Protein levels in the bovine corpus luteum across the estrous cycle and pregnancy [1-282 of 1130]

The corpus luteum forms from the ovulated follicle and secretes progesterone. It regresses at the end of each estrous cycle unless pregnancy occurs, in which case it persists and keeps producing progesterone. Corpora lutea were taken at slaughter from German Fleckvieh dairy cows. Each was assigned by inspection of the reproductive tract to one of six cycle stages (day 1–2 to beyond day 18) or one of four pregnancy stages (months 1–2 to beyond month 7).

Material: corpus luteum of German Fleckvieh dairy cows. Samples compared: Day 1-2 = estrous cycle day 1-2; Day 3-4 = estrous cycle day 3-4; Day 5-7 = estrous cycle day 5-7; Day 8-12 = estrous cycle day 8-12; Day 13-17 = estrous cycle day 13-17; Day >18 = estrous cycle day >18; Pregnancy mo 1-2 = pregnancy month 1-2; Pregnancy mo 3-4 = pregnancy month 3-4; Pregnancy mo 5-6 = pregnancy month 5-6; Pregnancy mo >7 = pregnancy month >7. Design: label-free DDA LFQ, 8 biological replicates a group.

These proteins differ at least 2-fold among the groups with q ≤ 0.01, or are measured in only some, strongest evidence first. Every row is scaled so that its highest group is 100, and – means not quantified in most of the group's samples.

gene_name,protein,Day 1-2,Day 3-4,Day 5-7,Day 8-12,Day 13-17,Day >18,Pregnancy mo 1-2,Pregnancy mo 3-4,Pregnancy mo 5-6,Pregnancy mo >7
ALDH1A1,Aldehyde dehydrogenase 1A1,2,1,3,20,23,6,30,49,100,69
GAA,Lysosomal alpha-glucosidase,2,1,4,31,46,100,38,40,30,25
PCCA,"Propionyl-CoA carboxylase alpha chain, mitochondrial",2,<1,2,14,14,4,23,42,62,100
ALDH2,"Aldehyde dehydrogenase, mitochondrial",5,2,4,14,19,14,32,60,70,100
SOD2,"Superoxide dismutase [Mn], mitochondrial",2,2,2,17,19,18,40,63,61,100
CPT2,"Carnitine O-palmitoyltransferase 2, mitochondrial",5,–,3,8,7,8,16,36,54,100
SQOR,Sulfide quinone oxidoreductase,4,2,7,19,18,17,55,100,65,91
OXCT1,Succinyl-CoA:3-ketoacid-coenzyme A transferase,5,3,<1,5,6,12,16,31,80,100
HADHB,"Trifunctional enzyme subunit beta, mitochondrial",6,7,10,21,15,16,43,60,65,100
AKAP12,A-kinase anchoring protein 12,3,2,3,51,87,19,78,100,78,75
CKAP4,Cytoskeleton associated protein 4,100,86,85,16,13,34,8,4,4,6
ALDH7A1,aldehyde dehydrogenase (NAD(+)),9,8,10,15,14,14,22,43,77,100
LMNA,Lamin A/C,45,39,50,45,55,80,72,100,5,6
HADHA,enoyl-CoA hydratase,8,8,12,20,15,15,39,59,70,100
PCCB,"Propionyl-CoA carboxylase beta chain, mitochondrial",2,–,2,9,7,14,23,36,58,100
HIBADH,"3-hydroxyisobutyrate dehydrogenase, mitochondrial",9,6,8,17,15,12,32,53,80,100
ACAA2,"3-ketoacyl-CoA thiolase, mitochondrial",9,6,8,23,18,17,37,53,61,100
ALDOC,Fructose-bisphosphate aldolase,8,8,7,46,41,18,64,100,63,48
FN1,Fibronectin,58,58,63,30,33,100,20,14,6,7
DDAH1,"N(G),N(G)-dimethylarginine dimethylaminohydrolase 1",10,4,5,28,36,20,46,96,90,100
BCAT2,"Branched-chain-amino-acid aminotransferase, mitochondrial",6,7,12,27,27,16,43,100,71,42
PPA2,inorganic diphosphatase,5,5,12,47,53,24,68,77,79,100
ETFB,Electron transfer flavoprotein subunit beta,9,10,13,48,44,33,59,58,71,100
PRDX3,"Thioredoxin-dependent peroxide reductase, mitochondrial",7,7,12,40,57,31,62,81,71,100
HEXA,Beta-hexosaminidase subunit alpha,6,7,9,37,45,100,37,42,23,24
PA2G4,Proliferation-associated 2G4,100,86,91,33,27,35,24,17,8,8
DNM1L,Dynamin-1-like protein,5,7,5,32,19,19,52,73,91,100
HSD17B12,Very-long-chain 3-oxoacyl-CoA reductase,8,7,12,45,26,12,63,59,100,64
APOE,Apolipoprotein E,2,3,3,4,3,100,2,2,2,2
HEXB,Beta-hexosaminidase,8,7,9,34,42,100,34,34,20,20
IARS2,isoleucine--tRNA ligase,8,3,8,34,14,11,48,68,75,100
DLD,"Dihydrolipoyl dehydrogenase, mitochondrial",15,12,16,40,43,31,66,78,82,100
FUCA1,Tissue alpha-L-fucosidase,6,13,16,41,57,100,36,33,21,22
CTSC,Dipeptidyl peptidase 1,5,6,12,18,20,100,10,9,9,7
ECHS1,"Enoyl-CoA hydratase, mitochondrial",15,10,10,42,50,28,91,100,77,98
NQO2,N-ribosyldihydronicotinamide:quinone reductase 2,–,4,8,68,100,20,85,90,55,77
MDH2,"Malate dehydrogenase, mitochondrial",12,15,14,25,20,22,34,41,54,100
DHRS7,Dehydrogenase/reductase (SDR family) member 7,5,9,16,17,12,18,30,42,80,100
EEA1,Early endosome antigen 1,3,8,11,51,100,48,76,81,66,55
FKBP10,Peptidyl-prolyl cis-trans isomerase FKBP10,79,97,100,39,38,51,13,–,–,5
ACAT1,"Acetyl-CoA acetyltransferase, mitochondrial",18,15,17,34,30,24,52,67,81,100
STBD1,Starch binding domain 1,10,9,12,20,18,11,36,47,100,55
G5E513,Ig-like domain-containing protein,76,100,56,22,20,15,15,9,9,21
LCP1,Lymphocyte cytosolic protein 1,2,2,2,6,3,100,2,–,2,–
HADH,3-hydroxyacyl-CoA dehydrogenase,11,10,11,28,20,24,38,46,65,100
KRT8,"Keratin, type II cytoskeletal 8",100,99,84,67,79,20,15,2,–,–
TPM4,Tropomyosin alpha-4 chain,74,69,70,70,82,100,57,43,25,18
PC,"Pyruvate carboxylase, mitochondrial",16,2,4,24,–,–,38,72,63,100
FABP5,Fatty acid-binding protein 5,–,3,4,12,17,100,13,11,12,8
ACADSB,"Short/branched chain specific acyl-CoA dehydrogenase, mitochondrial",7,–,5,40,30,17,48,60,65,100
LAMC1,Laminin subunit gamma 1,20,14,23,22,20,100,13,13,4,5
GLB1,Beta-galactosidase,6,5,4,14,10,100,17,22,23,19
IVD,"Isovaleryl-CoA dehydrogenase, mitochondrial",16,7,12,29,35,22,52,64,65,100
ETFDH,"Electron transfer flavoprotein-ubiquinone oxidoreductase, mitochondrial",6,–,4,13,18,10,44,66,87,100
CTSB,Cathepsin B,10,8,8,16,17,100,22,29,28,25
TPP1,Tripeptidyl-peptidase 1,9,8,8,18,13,100,22,28,24,26
DLAT,Dihydrolipoyllysine-residue acetyltransferase component of pyruvate dehydrogenase complex,11,9,13,24,25,18,40,64,68,100
LAP3,Cytosol aminopeptidase,12,15,16,60,98,65,100,81,87,90
ES1,Es1 protein,13,9,8,36,50,17,79,100,43,94
ACSS2,Propionate--CoA ligase,16,5,21,69,51,32,94,100,77,79
FABP3,"Fatty acid-binding protein, heart",4,5,8,100,66,15,29,22,19,22
SLC25A10,Solute carrier family 25 member 10,14,5,11,17,17,16,35,50,46,100
ETFA,"Electron transfer flavoprotein subunit alpha, mitochondrial",12,12,17,50,41,29,62,66,72,100
PDHB,"Pyruvate dehydrogenase E1 component subunit beta, mitochondrial",14,12,18,34,38,27,44,66,54,100
PBXIP1,Pre-B-cell leukemia transcription factor-interacting protein 1,8,–,–,36,29,13,60,77,100,74
H2BC12/H2BC15,Histone H2B type 1-K,100,77,77,57,30,100,42,53,11,15
P3H1,procollagen-proline 3-dioxygenase,92,98,100,36,26,32,15,4,8,–
KRT18,Keratin 18,84,100,88,71,87,57,21,4,–,–
NNT,"NAD(P) transhydrogenase, mitochondrial",16,10,15,19,18,19,32,50,42,100
VDAC3,Non-selective voltage-gated ion channel VDAC3,17,8,16,28,30,20,55,100,68,95
PLOD1,"Procollagen-lysine,2-oxoglutarate 5-dioxygenase 1",100,72,81,24,25,24,15,–,5,3
PEBP1,Phosphatidylethanolamine-binding protein 1,17,14,19,44,64,51,60,100,87,56
TPM2,Tropomyosin beta chain,66,72,66,57,72,100,57,54,21,18
AOX1,Aldehyde oxidase 1,20,–,–,3,8,8,59,100,98,89
PCNA,Proliferating cell nuclear antigen,50,100,92,12,12,34,9,–,15,7
LETM1,Mitochondrial proton/calcium exchanger protein,14,11,17,20,23,17,36,54,70,100
CYB5R3,NADH-cytochrome b5 reductase 3,30,21,26,38,40,26,48,50,100,81
LAMA4,Laminin subunit alpha 4,11,11,16,18,18,100,8,6,3,–
CD59,CD59 glycoprotein,25,30,22,27,29,15,38,54,93,100
ENPP1,Ectonucleotide pyrophosphatase/phosphodiesterase 1,–,–,–,–,7,35,44,41,100,92
PTGFRN,Prostaglandin F2 receptor inhibitor,27,21,19,28,29,12,43,58,100,94
UTRN,Utrophin,10,5,4,18,12,–,57,100,69,50
YBX1,Y-box-binding protein 1,100,83,81,46,46,34,33,24,21,18
PGRMC1,Membrane-associated progesterone receptor component 1,20,16,18,31,29,25,51,65,88,100
SOD1,Superoxide dismutase [Cu-Zn],20,19,22,59,84,39,81,100,84,91
CTSD,Cathepsin D,11,13,14,30,29,100,24,32,33,38
TMSB10,Thymosin beta-10,94,100,92,62,82,37,28,15,17,14
APOB,Apolipoprotein B,100,99,18,–,–,–,<1,–,2,–
HSPA1B,Heat shock 70 kDa protein 1B,20,16,15,61,45,25,84,100,79,69
EIF4A1,Eukaryotic initiation factor 4A-I,90,100,80,30,18,48,24,22,24,23
PSAP,Prosaposin,13,13,15,27,32,100,21,21,16,17
ALDH9A1,4-trimethylaminobutyraldehyde dehydrogenase,16,15,18,32,27,38,43,61,100,95
PDHA1,"Pyruvate dehydrogenase E1 component subunit alpha, somatic form, mitochondrial",16,13,18,41,43,29,48,65,66,100
ENDOD1,ENDOD1 protein,–,–,–,7,13,24,38,45,84,100
PTGES2,Prostaglandin E synthase 2,15,13,18,35,25,–,52,64,63,100
SCCPDH,Saccharopine dehydrogenase-like oxidoreductase,30,15,22,30,28,–,48,71,100,86
FH,"Fumarate hydratase, mitochondrial",15,13,19,52,42,32,69,59,80,100
SDHA,"Succinate dehydrogenase [ubiquinone] flavoprotein subunit, mitochondrial",27,22,29,36,38,36,62,86,75,100
G3BP1,Ras GTPase-activating protein-binding protein 1,100,97,79,39,40,44,35,26,21,18
DPP7,DPP7 protein,6,5,4,20,14,100,17,19,27,19
FAHD2A/FAHD2B,"Oxaloacetate tautomerase FAHD2A, mitochondrial",18,8,13,36,62,26,71,75,67,100
AKR7A2,Aldo-keto reductase family 7 member A2,17,20,27,48,32,47,50,57,96,100
CAPG,Macrophage-capping protein,11,10,11,13,22,100,20,18,13,14
HIBCH,"3-hydroxyisobutyryl-CoA hydrolase, mitochondrial",7,–,–,18,18,8,26,41,67,100
OGDH,2-oxoglutarate dehydrogenase complex component E1,28,22,30,36,28,25,49,64,76,100
SUCLG2,"Succinate--CoA ligase [GDP-forming] subunit beta, mitochondrial",17,15,27,59,50,37,71,100,87,86
COTL1,Coactosin-like protein,32,36,37,44,48,100,22,14,24,26
POSTN,Periostin,9,6,6,17,7,100,7,4,–,–
EPHX2,Epoxide hydrolase 2,21,24,29,52,46,12,55,59,79,100
P13753,"BOLA class I histocompatibility antigen, alpha chain BL3-7",12,13,11,14,7,18,8,21,100,19
DLST,"Dihydrolipoyllysine-residue succinyltransferase component of 2-oxoglutarate dehydrogenase complex, mitochondrial",17,18,25,37,31,29,39,50,56,100
PRPF19,Pre-mRNA-processing factor 19,100,87,75,26,18,47,21,22,13,–
ASAH1,Acid ceramidase,9,12,12,10,11,100,8,8,10,10
SUOX,sulfite oxidase,10,13,18,55,100,28,81,68,53,59
EIF5A,Eukaryotic translation initiation factor 5A-1,92,95,100,85,95,73,84,66,25,30
EHD4,EH domain containing 4,–,–,8,21,17,16,95,100,32,32
TGM2,Protein-glutamine gamma-glutamyltransferase 2,100,59,76,37,28,41,26,24,20,12
LAMB1,Laminin subunit beta 1,26,21,29,42,41,100,25,25,10,11
C4BPA,C4b-binding protein alpha chain,95,100,84,17,24,–,5,5,–,7
HSPG2,Heparan sulfate proteoglycan 2,25,15,25,22,23,100,42,56,8,13
CRYZ,Zeta-crystallin,14,13,17,57,47,27,70,85,86,100
HSPA9,"Stress-70 protein, mitochondrial",18,19,23,43,56,30,63,76,64,100
QPRT,Nicotinate-nucleotide pyrophosphorylase [carboxylating],13,23,27,67,76,38,62,73,90,100
H2AJ/H2AC20,Histone H2A.J,50,44,39,35,28,100,24,28,8,15
SLC25A4,ADP/ATP translocase 1,25,16,25,30,28,24,53,83,53,100
CTSA,Lysosomal protective protein,11,11,13,31,21,100,25,32,41,34
HNRNPA1,Heterogeneous nuclear ribonucleoprotein A1,100,82,90,57,58,77,43,34,28,26
MYL6,Myosin light chain 6,54,43,51,58,91,100,77,74,25,28
HINT2,Adenosine 5'-monophosphoramidase HINT2,20,17,25,58,100,37,91,97,92,98
ALDH6A1,methylmalonate-semialdehyde dehydrogenase (CoA acylating),–,–,–,30,16,14,52,74,100,81
ABHD6,Monoacylglycerol lipase ABHD6,–,–,12,49,36,26,74,100,81,96
PSMB9,Proteasome subunit beta type-9,17,21,39,72,100,35,56,49,54,44
COL18A1,COL18A1 protein,9,8,11,5,–,100,7,–,–,–
DCN,Decorin,13,7,16,16,15,100,10,5,4,5
HSP90AB1,Heat shock protein HSP 90-beta,85,100,78,34,26,39,25,24,30,29
HSPB6,Heat shock protein beta-6,20,16,13,31,46,52,100,77,67,77
GSTM3,Glutathione S-transferase,25,14,33,96,93,18,77,100,92,98
GSTM1,Glutathione S-transferase Mu 1,23,16,29,87,95,34,77,100,82,90
ALDH3A2,Aldehyde dehydrogenase,29,16,24,28,24,25,40,45,95,100
YWHAH,14-3-3 protein eta,85,100,86,52,53,52,28,22,34,30
GLRX,Glutaredoxin-1,28,36,42,79,100,98,65,59,46,55
SCARB1,Scavenger receptor class B member 1,40,43,57,48,44,10,58,50,76,100
GSTA1,Glutathione S-transferase,13,13,14,53,54,12,50,58,100,75
SFPQ,Splicing factor proline and glutamine rich,100,80,82,61,68,77,60,49,28,23
ACO2,"Aconitate hydratase, mitochondrial",20,23,25,42,31,27,64,77,64,100
RPSA,Small ribosomal subunit protein uS2,91,100,86,50,43,55,42,38,32,30
G3N0S9,Sushi domain-containing protein,71,100,84,23,26,21,13,17,13,18
GOT2,"Aspartate aminotransferase, mitochondrial",17,16,20,28,36,25,53,62,48,100
EIF3A,Eukaryotic translation initiation factor 3 subunit A,100,81,86,20,17,18,20,15,14,7
IDH1,Isocitrate dehydrogenase [NADP] cytoplasmic,25,31,34,80,61,47,65,55,83,100
PCYOX1,Prenylcysteine oxidase 1,34,17,26,25,32,28,32,56,95,100
RBM3,RNA binding motif protein 3,81,100,64,37,48,40,46,33,21,16
AK3,"GTP:AMP phosphotransferase AK3, mitochondrial",–,–,–,12,10,14,29,43,61,100
SRSF2,Serine/arginine-rich splicing factor 2,100,71,68,51,44,59,45,41,25,22
NONO,Non-POU domain containing octamer binding,100,88,64,54,49,64,44,40,23,18
COL12A1,Collagen type XII alpha 1 chain,7,2,4,<1,–,100,–,–,–,–
EPHX1,Epoxide hydrolase,15,11,10,25,26,10,32,35,58,100
GLOD4,GLOD4 protein,31,25,32,63,81,60,72,100,92,89
RPLP0,Large ribosomal subunit protein uL10,100,96,100,44,38,60,39,37,29,27
A2M,Alpha-2-macroglobulin,73,100,76,33,37,42,23,22,30,37
HSD17B10,3-hydroxyacyl-CoA dehydrogenase type-2,19,17,21,45,80,26,88,90,69,100
SNRPD2,Small nuclear ribonucleoprotein Sm D2,100,86,72,56,51,48,38,41,33,25
NPM1,Nucleophosmin,79,73,91,71,76,100,75,55,31,25
COX6B1,Cytochrome c oxidase subunit 6B1,26,19,34,77,86,41,100,85,35,26
GNS,N-acetylglucosamine-6-sulfatase,22,25,40,69,100,83,59,58,36,40
IDH2,"Isocitrate dehydrogenase [NADP], mitochondrial",18,16,11,20,10,39,51,61,59,100
PDHX,Pyruvate dehydrogenase protein X component,12,12,22,50,64,44,90,100,61,94
DDX1,ATP-dependent RNA helicase DDX1,100,75,86,53,13,44,47,46,21,16
FDX1,Adrenal ferredoxin,8,10,19,65,100,25,68,57,44,45
CNBP,CCHC-type zinc finger nucleic acid binding protein,96,100,88,51,67,32,38,31,30,23
PARK7,Parkinson disease protein 7 homolog,24,31,28,63,78,51,77,89,88,100
CLTB,Clathrin light chain B,24,21,25,48,91,30,100,93,75,93
RPL12,Large ribosomal subunit protein uL11,100,94,96,53,48,59,51,41,31,33
EIF3B,Eukaryotic translation initiation factor 3 subunit B,100,76,72,33,16,39,22,15,23,11
MAP1A,Microtubule associated protein 1A,10,12,10,20,25,18,66,100,54,70
AIFM1,Apoptosis inducing factor mitochondria associated 1,20,18,31,48,41,34,63,76,76,100
NDUFS6,"NADH dehydrogenase [ubiquinone] iron-sulfur protein 6, mitochondrial",24,21,29,59,100,35,74,55,16,18
PRDX6,Peroxiredoxin-6,30,37,43,70,69,49,69,69,85,100
RPS2,Small ribosomal subunit protein uS5,84,100,84,30,18,25,21,16,32,33
RPL22,Large ribosomal subunit protein eL22,100,83,72,44,47,22,47,38,36,35
C1QBP,"Complement component 1 Q subcomponent-binding protein, mitochondrial",24,21,25,36,60,27,86,72,71,100
G6PD,Glucose-6-phosphate 1-dehydrogenase,12,16,27,56,52,24,63,76,100,98
CS,"Citrate synthase, mitochondrial",30,28,35,50,41,34,64,67,72,100
TPM1,Tropomyosin alpha-1 chain,55,54,45,54,78,100,71,71,27,21
DECR1,"2,4-dienoyl-CoA reductase 1",13,–,7,22,20,18,27,64,100,44
ITIH2,Inter-alpha-trypsin inhibitor heavy chain 2,100,79,57,26,27,23,25,24,32,25
TIMP2,Metalloproteinase inhibitor 2,18,29,46,75,78,32,100,60,30,32
SF3B3,Splicing factor 3B subunit 3,100,65,52,8,–,37,–,–,–,–
HSPE1,"10 kDa heat shock protein, mitochondrial",17,16,23,57,100,32,77,67,49,69
MPST,Sulfurtransferase,–,–,23,37,31,39,52,53,90,100
CHCHD3,MICOS complex subunit MIC19,30,22,26,36,42,34,71,100,45,67
RPS21,Small ribosomal subunit protein eS21,70,100,92,82,93,67,70,65,32,32
EEF2,Elongation factor 2,89,100,93,42,28,56,33,35,36,33
CTSZ,Cathepsin Z,9,12,10,8,12,100,7,6,9,13
VTN,Vitronectin,95,100,72,30,35,27,36,32,43,42
CFL1,Cofilin-1,89,92,96,88,96,100,79,62,37,41
LDHA,L-lactate dehydrogenase A chain,83,100,66,15,7,98,9,–,–,–
FDXR,"NADPH:adrenodoxin oxidoreductase, mitochondrial",14,16,21,46,33,21,51,33,100,74
RPL30,Large ribosomal subunit protein eL30,100,75,76,49,45,29,45,44,27,25
COPA,Coatomer subunit alpha,100,68,75,26,6,42,42,30,26,12
EIF3C,Eukaryotic translation initiation factor 3 subunit C,100,73,77,20,13,22,21,20,20,9
HSPA2,Heat shock-related 70 kDa protein 2,18,16,20,39,36,36,63,100,62,64
SSR1,Translocon-associated protein subunit alpha,98,100,99,41,24,59,40,37,48,37
SFXN1,Sideroflexin-1,20,11,21,25,28,21,38,62,37,100
ISCU,Iron-sulfur cluster assembly enzyme,26,16,34,59,100,–,94,97,63,69
CYP11A1,"Cholesterol side-chain cleavage enzyme, mitochondrial",31,22,39,58,48,30,84,83,79,100
CFH,Complement factor H,45,100,56,29,31,20,32,29,21,17
VDAC1,Non-selective voltage-gated ion channel VDAC1,17,16,20,25,20,25,38,54,40,100
GPX4,Phospholipid hydroperoxide glutathione peroxidase,73,87,100,43,48,23,45,28,25,30
SERBP1,SERPINE1 mRNA binding protein 1,85,100,91,58,78,45,61,45,28,24
LRRC59,Leucine-rich repeat-containing protein 59,91,88,100,28,20,60,29,–,22,–
NID1,NID1 protein,26,18,27,32,29,100,22,18,14,12
ARPC1B,Actin-related protein 2/3 complex subunit 1B,30,25,25,12,15,100,13,12,15,14
RPS12,Small ribosomal subunit protein eS12,100,95,98,75,96,79,73,68,38,38
FSCN1,Fascin,95,91,100,63,42,90,31,22,33,28
ACAT2,Acetyl-CoA acetyltransferase 2,21,29,49,99,92,28,75,65,100,90
APOC3,Apolipoprotein C-III,62,100,63,33,41,14,36,36,41,51
IFI30,Gamma-interferon-inducible lysosomal thiol reductase,27,28,17,13,16,100,8,–,–,–
RPS18,Small ribosomal subunit protein uS13,96,100,75,37,20,60,29,29,36,37
COL6A3,Collagen type VI alpha 3 chain,7,3,2,3,3,100,4,5,1,2
NT5E,5'-nucleotidase,65,54,46,12,18,8,19,43,100,61
PTGR2,Prostaglandin reductase 2,20,24,18,74,57,36,73,75,100,97
ECH1,Enoyl-CoA hydratase 1,20,11,15,36,32,–,42,68,100,74
CRAT,Carnitine O-acetyltransferase,13,–,30,80,76,49,100,78,39,48
CSRP3,Cysteine and glycine-rich protein 3,100,71,30,7,6,10,–,–,–,–
LARP1,"La ribonucleoprotein 1, translational regulator",100,72,70,36,29,–,19,10,–,–
ISYNA1,Inositol-3-phosphate synthase 1,37,25,18,90,72,62,71,78,100,93
AK2,"Adenylate kinase 2, mitochondrial",26,35,34,67,57,37,80,79,79,100
FASN,Fatty acid synthase,25,35,41,65,48,12,68,68,100,88
HSPH1,Heat shock protein 105 kDa,70,100,70,15,10,35,10,–,9,–
CORO1C,Coronin,100,88,92,38,42,76,36,10,–,–
S100A12,Protein S100-A12,14,13,8,7,8,100,5,6,19,–
APMAP,Adipocyte plasma membrane-associated protein,45,21,29,28,30,23,40,48,100,96
MYH9,Myosin-9,44,98,100,44,26,96,50,59,22,20
HSPD1,"60 kDa heat shock protein, mitochondrial",24,23,31,66,81,56,100,80,66,90
GBA1,Lysosomal acid glucosylceramidase,23,14,16,40,42,100,52,54,52,69
ILF3,Interleukin enhancer binding factor 3,100,50,72,26,30,70,38,25,25,15
CA2,Carbonic anhydrase 2,8,12,11,13,17,9,19,66,30,100
CSE1L,Exportin-2,100,99,90,24,–,29,12,19,20,16
RPS3,Small ribosomal subunit protein uS3,95,100,83,41,30,49,37,38,32,39
NAGA,Alpha-N-acetylgalactosaminidase,14,14,15,38,31,100,26,13,13,21
ACSM1,medium-chain acyl-CoA ligase,–,–,–,–,–,–,5,41,64,100
SNRPB/SNRPN,Small nuclear ribonucleoprotein-associated protein B',100,75,80,59,56,55,48,49,30,33
RPL38,Large ribosomal subunit protein eL38,98,100,94,38,27,27,31,32,35,31
DHCR24,24-dehydrocholesterol reductase,60,59,54,55,38,15,80,65,100,98
PGD,"6-phosphogluconate dehydrogenase, decarboxylating",30,38,40,39,33,34,42,55,99,100
ATP5F1A,ATP synthase subunit alpha,25,25,30,38,34,33,59,81,56,100
EPB41L2,Erythrocyte membrane protein band 4.1 like 2,48,33,24,44,49,37,60,77,100,83
ACAD10,"Acyl-CoA dehydrogenase family, member 10",–,–,–,11,–,–,33,45,88,100
SRSF1,Serine/arginine-rich splicing factor 1,96,65,68,100,63,95,85,74,30,29
RBMX,"RNA-binding motif protein, X chromosome",78,58,55,49,63,100,37,48,29,21
SDHB,"Succinate dehydrogenase [ubiquinone] iron-sulfur subunit, mitochondrial",31,25,29,39,39,39,61,100,62,89
CKB,Creatine kinase B-type,6,2,–,4,2,100,2,3,1,2
APOA2,Apolipoprotein A-II,67,100,66,41,50,22,57,58,67,64
NAP1L1,Nucleosome assembly protein 1-like 1,83,94,100,39,33,37,35,26,26,–
SLC25A1,"Tricarboxylate transport protein, mitochondrial",17,–,25,57,59,31,100,80,36,49
PRXL2B,Prostamide/prostaglandin F synthase,32,30,32,48,41,34,46,51,70,100
RBBP4,Histone-binding protein RBBP4,100,94,80,36,24,69,27,23,28,24
RPLP2,Large ribosomal subunit protein P2,89,84,100,63,81,78,73,61,37,33
TPM3,Tropomyosin alpha-3 chain,75,73,76,72,100,80,66,58,29,33
FKBP9,Peptidyl-prolyl cis-trans isomerase FKBP9,79,78,100,49,56,59,37,20,–,–
MCCC2,methylcrotonoyl-CoA carboxylase,–,–,–,31,21,–,60,100,61,67
BSG,Basigin,60,38,44,34,49,23,51,67,100,97
SOD3,Superoxide dismutase,18,27,27,54,51,100,45,42,26,37
AOC3,Amine oxidase [copper-containing] 3,18,–,–,–,19,49,36,37,100,83
CNP,"2',3'-cyclic-nucleotide 3'-phosphodiesterase",18,–,16,28,17,–,63,100,52,46
GYG1,glycogenin glucosyltransferase,24,30,32,72,100,51,77,81,59,77
PSME2,Proteasome activator complex subunit 2,36,32,40,87,100,49,82,92,94,79
TPT1,Translationally-controlled tumor protein,93,100,82,54,60,65,52,47,34,35
PRMT1,type I protein arginine methyltransferase,100,94,93,42,40,39,15,–,42,30
EIF3E,Eukaryotic translation initiation factor 3 subunit E,100,87,71,35,32,38,27,20,47,47
ME1,Malic enzyme,24,32,30,48,38,19,65,73,100,89
DHX9,ATP-dependent RNA helicase A,100,51,60,15,–,43,27,21,19,8
UQCRFS1,"Cytochrome b-c1 complex subunit Rieske, mitochondrial",37,26,43,67,63,75,88,100,56,55
ACTN1,Alpha-actinin-1,38,22,21,15,18,100,10,12,13,16
ATP5F1B,"ATP synthase F(1) complex catalytic subunit beta, mitochondrial",27,26,35,41,41,37,60,87,59,100
EIF4G1,Eukaryotic translation initiation factor 4 gamma 1,100,89,96,26,15,14,32,13,12,–
BASP1,Brain acid soluble protein 1,27,32,34,44,52,33,63,76,91,100
STAR,"Steroidogenic acute regulatory protein, mitochondrial",–,–,–,27,13,–,67,100,41,100
HNRNPM,Heteroous nuclear ribonucleoprotein M,100,85,77,58,47,66,47,50,42,36
CLIC1,Chloride intracellular channel protein 1,87,100,83,49,41,84,33,28,41,45
MANF,Mesencephalic astrocyte-derived neurotrophic factor,100,96,79,57,93,35,66,48,15,11

The early gland (days 1–7) is richest in ribosomal proteins and in growth, chromatin and secretory-pathway proteins such as PA2G4, RBBP4 and CKAP4, which fits a rapidly forming tissue. Mitochondrial fatty-acid and branched-chain catabolic enzymes (HADHA, HADHB, CPT2, ACAA2, PCCA, PCCB) are low at first and climb to a peak in late pregnancy. Beyond day 18 the lysosomal hydrolases GAA, HEXA and HEXB, together with apolipoprotein E, reach their highest levels, in line with tissue breakdown and immune-cell influx during luteolysis. Stages were assigned by inspecting the tract rather than from known dates, and the young gland is blood-filled, so blood-borne proteins may contribute in the earliest groups.